# Whole-cell proteomes of four human cell lines: HEK293T, CAL33, Jurkat and SK-N-AS [1-441 of 4851]

Total protein extracts were compared across four human cell lines of different origins. HEK293T derives from embryonic kidney and carries SV40 large T antigen, CAL33 from a tongue squamous cell carcinoma, Jurkat from a T-cell leukaemia, and SK-N-AS from a neuroblastoma. The profiles were collected to relate cellular protein levels, such as those of the degrader target BRD4 and the CRL4 substrate receptor cereblon, to each line's repertoire of NEDD8-activated cullin–RING ubiquitin ligases.

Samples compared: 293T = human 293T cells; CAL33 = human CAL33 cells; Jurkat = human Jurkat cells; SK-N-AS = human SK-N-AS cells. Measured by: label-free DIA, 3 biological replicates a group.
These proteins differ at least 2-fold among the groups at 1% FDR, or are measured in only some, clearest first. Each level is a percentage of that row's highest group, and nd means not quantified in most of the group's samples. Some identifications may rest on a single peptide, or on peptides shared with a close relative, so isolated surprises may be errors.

gene	protein	293T	CAL33	Jurkat	SK-N-AS
ANXA1	Annexin A1	<1	100	6	22
CRIP2	Cysteine-rich protein 2	<1	90	<1	100
AHNAK	Neuroblast differentiation-associated protein AHNAK	3	100	<1	53
CBR1	Carbonyl reductase [NADPH] 1	61	100	<1	75
LGALS1	Galectin-1	<1	90	<1	100
ASS1	Argininosuccinate synthase	<1	24	10	100
S100A4	Protein S100-A4	nd	<1	<1	100
PHGDH	D-3-phosphoglycerate dehydrogenase	100	34	96	1
HSPB1	Heat shock protein beta-1	2	100	<1	17
FSCN1	Fascin	7	100	<1	98
ADA	Adenosine deaminase	1	3	100	1
CORO1A	Coronin-1A	<1	<1	100	1
CNN3	Calponin-3	99	54	2	100
PDLIM1	PDZ and LIM domain protein 1	18	100	15	<1
SLC7A5	Large neutral amino acids transporter small subunit 1	6	100	14	1
VIM	Vimentin	16	<1	6	100
ITGA6	Integrin alpha-6	2	100	2	11
CTTN	Src substrate cortactin	48	100	2	100
NUCB1	Nucleobindin-1	25	29	2	100
CKB	Creatine kinase B-type	100	4	<1	2
VCL	Vinculin	62	100	2	62
HSPA1A/HSPA1B	Heat shock 70 kDa protein 1A	100	33	3	19
ANXA2	Annexin A2	7	100	3	87
AGRN	Agrin	10	100	2	14
MARCKS	Myristoylated alanine-rich C-kinase substrate	32	92	1	100
KCTD12	BTB/POZ domain-containing protein KCTD12	80	17	3	100
PLEC	Plectin	4	100	3	46
MXRA7	Matrix-remodeling-associated protein 7	20	11	2	100
DPYSL2	Dihydropyrimidinase-related protein 2	19	2	87	100
PROCR	Endothelial protein C receptor	39	100	<1	81
JUP	Junction plakoglobin	8	100	2	4
ANXA3	Annexin A3	2	100	4	1
MYO1C	Unconventional myosin-Ic	16	100	2	38
CDH2	Cadherin-2	19	2	2	100
SFXN3	Sideroflexin-3	2	19	7	100
BAX	Apoptosis regulator BAX	64	83	<1	100
CAPG	Macrophage-capping protein	1	38	100	2
BAIAP2	BAR/IMD domain-containing adapter protein 2	33	100	3	2
S100A13	Protein S100-A13	15	100	nd	<1
SERPINH1	Serpin H1	22	70	4	100
AKR1C1	Aldo-keto reductase family 1 member C1	4	100	2	61
S100A10	Protein S100-A10	4	100	<1	46
GPC1	Glypican-1	7	100	<1	22
LCP1	Plastin-2	1	1	100	1
CTNNB1	Catenin beta-1	34	39	4	100
SLC3A2	4F2 cell-surface antigen heavy chain	8	100	16	4
IGF2BP1	Insulin-like growth factor 2 mRNA-binding protein 1	100	5	23	<1
ATP1B1	Sodium/potassium-transporting ATPase subunit beta-1	17	100	3	9
ERMP1	Endoplasmic reticulum metallopeptidase 1	14	100	4	10
PPP1R13L	RelA-associated inhibitor	4	100	3	4
CD151	CD151 antigen	36	89	4	100
CAVIN1	Caveolae-associated protein 1	1	100	nd	15
TUBA4A	Tubulin alpha-4A chain	2	100	3	2
CYP51A1	Lanosterol 14-alpha demethylase	100	48	2	71
CA2	Carbonic anhydrase 2	100	17	<1	<1
GLRX	Glutaredoxin-1	11	3	100	12
MEAK7	MTOR-associated protein MEAK7	16	100	4	11
IFIT1	Antiviral innate immune response effector IFIT1	2	100	1	4
FAM83H	Protein FAM83H	4	100	2	3
TMSB4X	Thymosin beta-4	2	60	100	55
NIBAN2	Protein Niban 2	18	100	5	81
OTUB1	Ubiquitin thioesterase OTUB1	77	100	<1	67
BASP1	Brain acid soluble protein 1	2	100	2	62
TPM1	Tropomyosin alpha-1 chain	9	22	3	100
CKMT1A	Creatine kinase U-type, mitochondrial	100	48	2	8
RUNX1	Runt-related transcription factor 1	2	18	100	1
SEPTIN6	Septin-6	16	3	100	35
CKAP4	Cytoskeleton-associated protein 4	36	98	6	100
CBS	Cystathionine beta-synthase	100	5	8	56
SNCG	Gamma-synuclein	3	100	1	9
CFL2	Cofilin-2	100	57	2	93
BCAT1	Branched-chain-amino-acid aminotransferase, cytosolic	20	4	85	100
ZNF385A	Zinc finger protein 385A	17	100	2	17
SLC2A1	Solute carrier family 2, facilitated glucose transporter member 1	6	100	17	10
SELENOM	Selenoprotein M	100	4	<1	41
RCBTB1	RCC1 and BTB domain-containing protein 1	<1	100	1	1
PFN2	Profilin-2	32	4	14	100
IDH2	Isocitrate dehydrogenase [NADP], mitochondrial	8	6	100	9
PRNP	Major prion protein	6	100	5	49
TJP2	Tight junction protein 2	23	100	6	71
CAST	Calpastatin	12	100	3	35
SDC1	Syndecan-1	<1	100	3	5
ANXA6	Annexin A6	39	3	100	31
HSD17B11	Estradiol 17-beta-dehydrogenase 11	34	5	34	100
NUDT8	Mitochondrial coenzyme A diphosphatase NUDT8	14	14	100	3
RDH10	Retinol dehydrogenase 10	30	100	3	4
ZYX	Zyxin	20	39	4	100
MSH6	DNA mismatch repair protein Msh6	100	88	5	75
NCKAP1	Nck-associated protein 1	48	100	7	78
HPCAL1	Hippocalcin-like protein 1	5	16	15	100
ASPH	Aspartyl/asparaginyl beta-hydroxylase	17	58	4	100
GSDME	Gasdermin-E	6	100	4	44
ARHGAP18	Rho GTPase-activating protein 18	29	72	2	100
ISOC1	Isochorismatase domain-containing protein 1	18	4	15	100
CD109	CD109 antigen	4	100	3	9
KRT8	Keratin, type II cytoskeletal 8	3	100	3	11
PLOD3	Multifunctional procollagen lysine hydroxylase and glycosyltransferase LH3	29	60	7	100
ANXA5	Annexin A5	28	65	5	100
VAT1	Synaptic vesicle membrane protein VAT-1 homolog	25	6	100	75
HSPA1L	Heat shock 70 kDa protein 1-like	100	26	3	13
ENO2	Gamma-enolase	8	6	100	39
PXN	Paxillin	12	100	6	96
CD3D	T-cell surface glycoprotein CD3 delta chain	nd	<1	100	nd
TUBB2B	Tubulin beta-2B chain	100	8	4	12
PRKCA	Protein kinase C alpha type	7	4	100	60
CNTN1	Contactin-1	14	100	2	47
SH3BP1	SH3 domain-binding protein 1	13	100	5	11
PALLD	Palladin	12	100	7	7
FYB1	FYN-binding protein 1	<1	3	100	2
CTNNA1	Catenin alpha-1	32	100	8	91
DPYSL3	Dihydropyrimidinase-related protein 3	5	8	14	100
S100A11	Protein S100-A11	6	100	2	47
PYGL	Glycogen phosphorylase, liver form	60	100	2	47
ITGA2	Integrin alpha-2	4	39	3	100
USP18	Ubl carboxyl-terminal hydrolase 18	22	70	100	2
NCR3LG1	Natural cytotoxicity triggering receptor 3 ligand 1	100	3	37	11
THBS1	Thrombospondin-1	6	100	6	17
EPPK1	Epiplakin	5	100	4	5
DSG2	Desmoglein-2	51	100	5	5
SPATS2L	SPATS2-like protein	12	100	1	31
SLC1A4	Neutral amino acid transporter A	12	100	75	6
WIPF2	WAS/WASL-interacting protein family member 2	48	100	5	68
NT5E	5'-nucleotidase	3	62	3	100
RPRD1A	Regulation of nuclear pre-mRNA domain-containing protein 1A	100	5	40	65
AK4	Adenylate kinase 4, mitochondrial	57	100	5	4
FKBP10	Peptidyl-prolyl cis-trans isomerase FKBP10	40	8	2	100
ALCAM	CD166 antigen	24	91	9	100
MAP1B	Microtubule-associated protein 1B	10	5	4	100
SRXN1	Sulfiredoxin-1	27	100	6	42
FHL1	Four and a half LIM domains protein 1	78	5	18	100
XPR1	Solute carrier family 53 member 1	11	17	6	100
LGALS3BP	Galectin-3-binding protein	7	72	22	100
ENAH	Protein enabled homolog	100	47	6	92
LMNA	Prelamin-A/C	8	92	<1	100
NAPRT	Nicotinate phosphoribosyltransferase	4	100	8	47
ARHGDIB	Rho GDP-dissociation inhibitor 2	2	6	100	4
NES	Nestin	3	5	4	100
PAWR	PRKC apoptosis WT1 regulator protein	68	100	24	6
CAPN2	Calpain-2 catalytic subunit	24	74	3	100
ITGB1	Integrin beta-1	9	41	13	100
CAV1	Caveolin-1	<1	100	<1	5
PLXNB2	Plexin-B2	14	100	5	20
PRKCB	Protein kinase C beta type	12	5	100	38
NUDT19	Acyl-coenzyme A diphosphatase NUDT19	52	71	4	100
AMOT	Angiomotin	100	6	5	9
SAMD9	Sterile alpha motif domain-containing protein 9	2	100	22	21
TRIO	Triple functional domain protein	9	10	7	100
NMRAL1	NmrA-like family domain-containing protein 1	27	83	100	3
LASP1	LIM and SH3 domain protein 1	10	100	36	57
APLP2	Amyloid beta precursor like protein 2	100	92	9	23
FNBP1	Formin-binding protein 1	9	7	100	20
PLD3	5'-3' exonuclease PLD3	21	17	7	100
IFI16	Gamma-interferon-inducible protein 16	7	52	100	3
SQSTM1	Sequestosome-1	21	100	9	59
PGM3	Phosphoacetylglucosamine mutase	54	50	10	100
GALNT1	Polypeptide N-acetylgalactosaminyltransferase 1	18	9	11	100
CHCHD10	Coiled-coil-helix-coiled-coil-helix domain-containing protein 10, mitochondrial	100	32	3	11
TTC39B	Tetratricopeptide repeat protein 39B	11	100	5	<1
ERAP1	Endoplasmic reticulum aminopeptidase 1	7	45	100	50
CTBP2	C-terminal-binding protein 2	100	82	7	86
TNKS1BP1	182 kDa tankyrase-1-binding protein	20	100	10	53
KRT18	Keratin, type I cytoskeletal 18	2	100	3	10
DGKA	Diacylglycerol kinase alpha	7	93	100	16
ACADVL	Very long-chain specific acyl-CoA dehydrogenase, mitochondrial	9	100	86	80
ITPR3	Inositol 1,4,5-trisphosphate-gated calcium channel ITPR3	12	100	11	6
EGFR	Epidermal growth factor receptor	3	100	9	26
CAPN1	Calpain-1 catalytic subunit	9	100	33	35
ENG	Endoglin	1	nd	nd	100
FLNC	Filamin-C	6	4	4	100
RNF213	E3 ubiquitin-protein ligase RNF213	8	17	100	64
FKBP14	Peptidyl-prolyl cis-trans isomerase FKBP14	58	94	3	100
ACSS2	Acetyl-coenzyme A synthetase, cytoplasmic	15	100	7	67
FHL2	Four and a half LIM domains protein 2	13	100	8	22
FAM83G	Protein FAM83G	11	100	3	12
PTPN7	Tyrosine-protein phosphatase non-receptor type 7	6	18	100	1
IGF2BP2	Insulin-like growth factor 2 mRNA-binding protein 2	35	100	5	35
MT2A	Metallothionein-2	6	100	16	25
SSBP2	Single-stranded DNA-binding protein 2	6	3	100	53
S100A3	Protein S100-A3	nd	1	nd	100
FERMT2	Fermitin family homolog 2	35	4	5	100
ME1	NADP-dependent malic enzyme	23	96	3	100
BAG2	BAG family molecular chaperone regulator 2	45	9	100	83
NUP210	Nuclear pore membrane glycoprotein 210	19	9	100	7
ELF1	ETS-related transcription factor Elf-1	8	38	100	20
ADGRG1	Adhesion G-protein coupled receptor G1	nd	100	3	5
MYO1B	Unconventional myosin-Ib	10	100	15	40
ITGAV	Integrin alpha-V	11	43	9	100
PODXL	Podocalyxin	17	28	6	100
CPT1A	Carnitine O-palmitoyltransferase 1, liver isoform	8	34	100	44
CDK6	Cyclin-dependent kinase 6	10	23	100	20
SLC25A31	ADP/ATP translocase 4	16	8	100	5
CD63	CD63 antigen	24	79	8	100
MEIS2	Homeobox protein Meis2	35	13	5	100
P3H4	Endoplasmic reticulum protein SC65	46	12	5	100
CASK	Peripheral plasma membrane protein CASK	73	100	6	40
CORO2A	Coronin-2A	5	100	12	86
PROSER2	Proline and serine-rich protein 2	80	100	6	22
GPX1	Glutathione peroxidase 1	60	44	8	100
IGFBP2	Insulin-like growth factor-binding protein 2	15	73	100	3
SVIL	Supervillin	8	86	14	100
HCLS1	Hematopoietic lineage cell-specific protein	29	13	100	3
THYN1	Thymocyte nuclear protein 1	20	9	100	15
PPL	Periplakin	7	100	6	6
PLCB3	1-phosphatidylinositol 4,5-bisphosphate phosphodiesterase beta-3	16	100	11	41
TOM1L2	TOM1-like protein 2	22	100	9	15
CDC42EP4	Cdc42 effector protein 4	23	88	3	100
SLC67A1	Solute carrier family 67 member A1	5	100	37	43
CAMK2D	Calcium/calmodulin-dependent protein kinase type II subunit delta	26	56	10	100
MYO1E	Unconventional myosin-Ie	20	100	5	6
MPP1	55 kDa erythrocyte membrane protein	45	9	100	27
ANXA13	Annexin A13	7	100	3	42
ID1	DNA-binding protein inhibitor ID-1	9	64	48	100
GCA	Grancalcin	100	1	21	21
SLC25A13	Electrogenic aspartate/glutamate antiporter SLC25A13, mitochondrial	80	66	7	100
FDFT1	Squalene synthase	14	15	100	37
ZC2HC1A	Zinc finger C2HC domain-containing protein 1A	26	18	9	100
ANXA4	Annexin A4	8	100	15	22
MSH3	DNA mismatch repair protein Msh3	100	40	9	58
ARRB2	Beta-arrestin-2	47	22	100	8
TMTC3	Protein O-mannosyl-transferase TMTC3	42	100	10	51
NDRG1	Protein NDRG1	19	100	8	18
GAA	Lysosomal alpha-glucosidase	23	11	23	100
OAT	Ornithine aminotransferase, mitochondrial	85	100	13	17
SDC4	Syndecan-4	<1	100	3	5
SH3BGRL3	SH3 domain-binding glutamic acid-rich-like protein 3	8	68	47	100
CD3E	T-cell surface glycoprotein CD3 epsilon chain	3	8	100	9
SCARB2	Lysosome membrane protein 2	35	100	11	97
UNC13D	Protein unc-13 homolog D	9	31	100	7
INPPL1	Phosphatidylinositol 3,4,5-trisphosphate 5-phosphatase 2	100	66	5	83
ANLN	Anillin	17	100	10	27
BCL9L	B-cell CLL/lymphoma 9-like protein	7	100	6	23
MYO18A	Unconventional myosin-XVIIIa	16	62	100	10
PKN1	Serine/threonine-protein kinase N1	35	7	100	35
ELMO1	Engulfment and cell motility protein 1	8	7	100	20
GALE	UDP-glucose 4-epimerase	8	69	25	100
CRABP2	Cellular retinoic acid-binding protein 2	4	44	1	100
CDC42EP2	Cdc42 effector protein 2	100	58	2	62
RAB8B	Ras-related protein Rab-8B	13	8	100	35
FRRS1	Ferric-chelate reductase 1	20	100	5	21
TMT1A	Thiol S-methyltransferase TMT1A	16	21	7	100
LIMA1	LIM domain and actin-binding protein 1	25	100	13	27
CD9	CD9 antigen	10	100	nd	2
PDLIM7	PDZ and LIM domain protein 7	36	100	13	54
ZNFX1	NFX1-type zinc finger-containing protein 1	10	100	23	23
LRP1	Prolow-density lipoprotein receptor-related protein 1	14	22	6	100
UPP1	Uridine phosphorylase 1	2	100	3	3
ADAM9	Disintegrin and metalloproteinase domain-containing protein 9	28	59	12	100
NHSL3	NHS-like protein 3	26	100	3	17
FADS2	Acyl-CoA 6-desaturase	15	7	100	88
ALDH5A1	Succinate-semialdehyde dehydrogenase, mitochondrial	48	24	100	7
SATB1	DNA-binding protein SATB1	16	6	100	3
SFN	14-3-3 protein sigma	2	100	2	<1
CEP170	Centrosomal protein of 170 kDa	36	12	15	100
USP11	Ubiquitin carboxyl-terminal hydrolase 11	29	12	100	27
ZNF428	Zinc finger protein 428	86	8	100	41
DOCK11	Dedicator of cytokinesis protein 11	20	7	24	100
GSTM1	Glutathione S-transferase Mu 1	36	4	100	26
RPP25	Ribonuclease P protein subunit p25	63	15	8	100
UGDH	UDP-glucose 6-dehydrogenase	22	100	13	85
CEMIP2	Cell surface hyaluronidase CEMIP2	36	41	4	100
SPINT2	Kunitz-type protease inhibitor 2	1	100	8	1
ACBD7	Acyl-CoA-binding domain-containing protein 7	42	7	100	26
SULT1A3/SULT1A4	Sulfotransferase 1A3	26	100	2	9
GKAP1	G kinase-anchoring protein 1	50	3	100	32
DPCD	Protein DPCD	78	57	9	100
RB1	Retinoblastoma-associated protein	12	28	100	26
EPB41L1	Band 4.1-like protein 1	5	100	3	9
CORO1B	Coronin-1B	41	100	8	90
ASH1L	Histone-lysine N-methyltransferase ASH1L	54	61	4	100
PIR	Pirin	25	99	2	100
PACSIN3	Protein kinase C and casein kinase substrate in neurons protein 3	23	100	10	30
CRYZ	Quinone oxidoreductase	12	19	37	100
SERPINB5	Serpin B5	7	100	3	6
CCDC138	Coiled-coil domain-containing protein 138	100	8	53	18
PSME2	Proteasome activator complex subunit 2	14	64	82	100
ENDOV	Endonuclease V	18	4	21	100
SUN1	SUN domain-containing protein 1	17	100	14	43
JAG1	Protein jagged-1	1	100	nd	27
EPHX1	Epoxide hydrolase 1	58	100	12	33
LCK	Tyrosine-protein kinase Lck	3	11	100	2
PRKCE	Protein kinase C epsilon type	24	14	2	100
ACSS1	Acetyl-coenzyme A synthetase 2-like, mitochondrial	27	9	100	50
ETV6	Transcription factor ETV6	9	37	100	48
CRYBG1	Beta/gamma crystallin domain-containing protein 1	8	100	27	17
NQO1	NAD(P)H dehydrogenase [quinone] 1	22	63	5	100
TAP2	Antigen peptide transporter 2	12	100	67	31
RASA1	Ras GTPase-activating protein 1	12	51	23	100
POGLUT2	Protein O-glucosyltransferase 2	43	18	12	100
MET	Hepatocyte growth factor receptor	11	100	5	15
OCLN	Occludin	30	100	6	4
KCNAB2	Voltage-gated potassium channel subunit beta-2	5	3	100	8
NEK6	Serine/threonine-protein kinase Nek6	86	100	7	64
GNAI2	Guanine nucleotide-binding protein G(i) subunit alpha-2	13	17	100	32
JUNB	Transcription factor JunB	6	100	12	59
YOD1	Ubiquitin thioesterase OTU1	100	21	39	10
FASN	Fatty acid synthase	63	61	16	100
SPECC1	Cytospin-B	56	100	13	48
CPPED1	Serine/threonine-protein phosphatase CPPED1	44	29	100	3
AKR1C2	Aldo-keto reductase family 1 member C2	<1	100	<1	2
SYNJ2BP	Synaptojanin-2-binding protein	36	38	12	100
SLC43A3	Equilibrative nucleobase transporter 1	<1	4	100	nd
MSN	Moesin	13	47	100	48
NFIC	Nuclear factor 1 C-type	18	94	12	100
TRAC	T cell receptor alpha chain constant	<1	nd	100	15
ARHGEF6	Rho guanine nucleotide exchange factor 6	4	3	100	4
SCRN1	Secernin-1	18	49	16	100
TAP1	Antigen peptide transporter 1	12	100	73	31
SPHK1	Sphingosine kinase 1	8	19	6	100
PAPSS2	Bifunctional 3'-phosphoadenosine 5'-phosphosulfate synthase 2	77	100	6	27
LTN1	E3 ubiquitin-protein ligase listerin	51	60	13	100
RBCK1	RanBP-type and C3HC4-type zinc finger-containing protein 1	9	89	66	100
H2BC26	Histone H2B type 3-B	87	11	100	6
GSTM3	Glutathione S-transferase Mu 3	83	5	56	100
SEC24D	Protein transport protein Sec24D	13	15	14	100
PSME1	Proteasome activator complex subunit 1	15	70	100	86
DYNC2H1	Cytoplasmic dynein 2 heavy chain 1	100	37	11	25
B2M	Beta-2-microglobulin	14	48	100	53
COX17	Cytochrome c oxidase copper chaperone	69	51	100	10
CBR3	Carbonyl reductase [NADPH] 3	16	100	11	17
CEP72	Centrosomal protein of 72 kDa	19	10	100	7
FHOD1	FH1/FH2 domain-containing protein 1	41	26	14	100
SPARC	SPARC	2	19	3	100
TNS1	Tensin-1	8	14	9	100
G6PD	Glucose-6-phosphate 1-dehydrogenase	15	51	40	100
TANC1	Protein TANC1	22	79	13	100
SNCB	Beta-synuclein	100	nd	3	nd
UBE2L6	Ubiquitin/ISG15-conjugating enzyme E2 L6	8	50	95	100
TSPAN7	Tetraspanin-7	3	nd	100	9
PTK2	Focal adhesion kinase 1	27	100	8	85
TTC33	Tetratricopeptide repeat protein 33	28	8	100	10
HSPA2	Heat shock-related 70 kDa protein 2	17	88	8	100
TPBG	Trophoblast glycoprotein	19	100	4	85
AGR2	Anterior gradient protein 2 homolog	7	100	1	10
KBTBD8	Kelch repeat and BTB domain-containing protein 8	38	nd	100	3
DSP	Desmoplakin	11	100	5	4
ZNF629	Zinc finger protein 629	100	58	7	71
MACROD1	ADP-ribose glycohydrolase MACROD1	44	10	100	23
L3HYPDH	Trans-3-hydroxy-L-proline dehydratase	43	7	6	100
HEBP1	Heme-binding protein 1	76	100	14	70
TPD52	Tumor protein D52	17	50	100	11
ITGA1	Integrin alpha-1	15	18	2	100
NHERF2	Na(+)/H(+) exchange regulatory cofactor NHE-RF2	57	100	11	25
SMAD4	Mothers against decapentaplegic homolog 4	61	5	69	100
TYMS	Thymidylate synthase	30	12	100	29
RAP2B	Ras-related protein Rap-2b	20	100	21	9
PKN2	Serine/threonine-protein kinase N2	100	64	14	59
MICAL1	[F-actin]-monooxygenase MICAL1	12	12	100	82
ESRRA	Steroid hormone receptor ERR1	33	100	6	34
EHD2	EH domain-containing protein 2	4	100	7	11
LIG4	DNA ligase 4	9	27	100	81
NECTIN2	Nectin-2	68	100	9	27
AHR	Aryl hydrocarbon receptor	2	100	nd	18
COASY	Bifunctional coenzyme A synthase	35	100	16	46
TWF1	Twinfilin-1	51	90	13	100
CENPV	Centromere protein V	49	6	100	12
IFI27L2	Interferon alpha-inducible protein 27-like protein 2	2	100	34	52
SCCPDH	Saccharopine dehydrogenase-like oxidoreductase	25	13	100	64
PITX1	Pituitary homeobox 1	38	100	6	nd
TMEM87B	Transmembrane protein 87B	7	91	16	100
BAG3	BAG family molecular chaperone regulator 3	28	100	10	31
ADAM10	Disintegrin and metalloproteinase domain-containing protein 10	14	46	100	38
TP53	Cellular tumor antigen p53	87	100	nd	3
RNASEH2B	Ribonuclease H2 subunit B	26	12	100	17
MRC2	C-type mannose receptor 2	13	21	10	100
GSTP1	Glutathione S-transferase P	24	100	47	12
MYLK	Myosin light chain kinase, smooth muscle	19	100	4	28
HSPA4L	Heat shock 70 kDa protein 4L	87	100	49	17
GNG2	Guanine nucleotide-binding protein G(I)/G(S)/G(O) subunit gamma-2	4	nd	100	79
NOL3	Nucleolar protein 3	10	67	10	100
ANK3	Ankyrin-3	14	15	4	100
PLOD1	Procollagen-lysine,2-oxoglutarate 5-dioxygenase 1	70	93	15	100
RILPL1	RILP-like protein 1	55	51	9	100
DPF3	Zinc finger protein DPF3	27	nd	100	6
COMTD1	Catechol O-methyltransferase domain-containing protein 1	87	100	55	10
LEF1	Lymphoid enhancer-binding factor 1	9	6	100	8
FNDC3B	Fibronectin type III domain-containing protein 3B	10	100	9	66
MYH10	Myosin-10	100	15	88	94
GDPD1	Lysophospholipase D GDPD1	100	3	14	18
HLA-E	HLA class I histocompatibility antigen, alpha chain E	20	100	30	6
MPP2	MAGUK p55 subfamily member 2	100	11	26	14
ARMC9	LisH domain-containing protein ARMC9	16	13	14	100
TRAF3IP3	TRAF3-interacting JNK-activating modulator	11	8	100	6
VASP	Vasodilator-stimulated phosphoprotein	16	100	18	73
PFAS	Phosphoribosylformylglycinamidine synthase	100	16	67	41
UTRN	Utrophin	100	100	54	10
MYO5A	Unconventional myosin-Va	36	100	43	8
PCBP3	Poly(rC)-binding protein 3	2	nd	37	100
TFAP2C	Transcription factor AP-2 gamma	5	100	16	8
FSD1L	FSD1-like protein	<1	nd	100	4
STX2	Syntaxin-2	72	9	47	100
EHD4	EH domain-containing protein 4	34	100	13	41
NHS	Actin remodeling regulator NHS	3	100	nd	16
DDAH1	N(G),N(G)-dimethylarginine dimethylaminohydrolase 1	100	72	6	90
CTNND1	Catenin delta-1	37	100	4	35
CTSZ	Cathepsin Z	4	100	nd	nd
KCTD3	BTB/POZ domain-containing protein KCTD3	100	60	10	51
RPS6KA4	Ribosomal protein S6 kinase alpha-4	12	100	12	23
LYSMD2	LysM and putative peptidoglycan-binding domain-containing protein 2	12	71	96	100
RUSF1	RUS family member 1	13	40	69	100
IFT81	Intraflagellar transport protein 81 homolog	100	54	10	65
EPB41	Protein 4.1	100	15	86	44
GLIPR2	Golgi-associated plant pathogenesis-related protein 1	15	10	100	24
FADS1	Acyl-CoA (8-3)-desaturase	53	12	99	100
DNMBP	Dynamin-binding protein	15	27	21	100
IFNGR1	Interferon gamma receptor 1	39	100	19	10
USP22	Ubiquitin carboxyl-terminal hydrolase 22	100	55	72	4
TAX1BP3	Tax1-binding protein 3	17	100	9	22
CYP2S1	Cytochrome P450 2S1	6	100	3	nd
ARHGEF2	Rho guanine nucleotide exchange factor 2	19	16	100	37
NBEAL2	Neurobeachin-like protein 2	12	20	100	14
RRBP1	Ribosome-binding protein 1	36	100	15	45
GCN1	Stalled ribosome sensor GCN1	35	51	17	100
STUB1	E3 ubiquitin-protein ligase CHIP	99	100	18	96
NAV1	Neuron navigator 1	48	100	9	39
PLP2	Proteolipid protein 2	nd	100	14	57
GLA	Alpha-galactosidase A	100	15	22	16
LPP	Lipoma-preferred partner	15	99	27	100
MYO1G	Unconventional myosin-Ig	10	8	100	4
CCNDBP1	Cyclin-D1-binding protein 1	40	56	12	100
FSD1	Fibronectin type III and SPRY domain-containing protein 1	86	15	56	100
PM20D2	Xaa-Arg dipeptidase	80	22	100	13
SEZ6L2	Seizure 6-like protein 2	23	12	9	100
PURB	Transcriptional regulator protein Pur-beta	15	100	25	70
OPTN	Optineurin	45	82	10	100
DYNC1LI2	Cytoplasmic dynein 1 light intermediate chain 2	32	81	16	100
PGM2L1	Glucose 1,6-bisphosphate synthase	49	37	100	12
DTX3L	E3 ubiquitin-protein ligase DTX3L	4	100	41	57
NEK3	Serine/threonine-protein kinase Nek3	100	6	7	48
MAP4K3	Mitogen-activated protein kinase kinase kinase kinase 3	57	100	7	56
FAS	Tumor necrosis factor receptor superfamily member 6	11	100	69	12
ABHD14B	Putative protein-lysine deacylase ABHD14B	64	13	100	70
CCDC82	Coiled-coil domain-containing protein 82	39	7	100	18
SHMT1	Serine hydroxymethyltransferase, cytosolic	71	74	100	14
HEBP2	Heme-binding protein 2	100	84	84	10
RPL22L1	Ribosomal protein eL22-like	32	8	20	100
TGM2	Protein-glutamine gamma-glutamyltransferase 2	8	3	15	100
L1RE1	LINE-1 retrotransposable element ORF1 protein	30	100	24	4
SPAG1	Sperm-associated antigen 1	27	100	16	11
HLTF	Helicase-like transcription factor	64	16	100	35
MICALL1	MICAL-like protein 1	46	100	18	13
ETNK1	Ethanolamine kinase 1	28	11	100	22

Each line peaks in proteins that fit its origin. CAL33 is highest in epithelial adhesion and cytoskeletal proteins such as annexin A1, junction plakoglobin, integrin alpha-6, plectin and AHNAK, and Jurkat in the lymphocyte proteins coronin-1A and adenosine deaminase. SK-N-AS is highest in vimentin, S100A4 and argininosuccinate synthase, HEK293T in creatine kinase B, and the lines were grown in different media, with Jurkat in RPMI and the others in DMEM.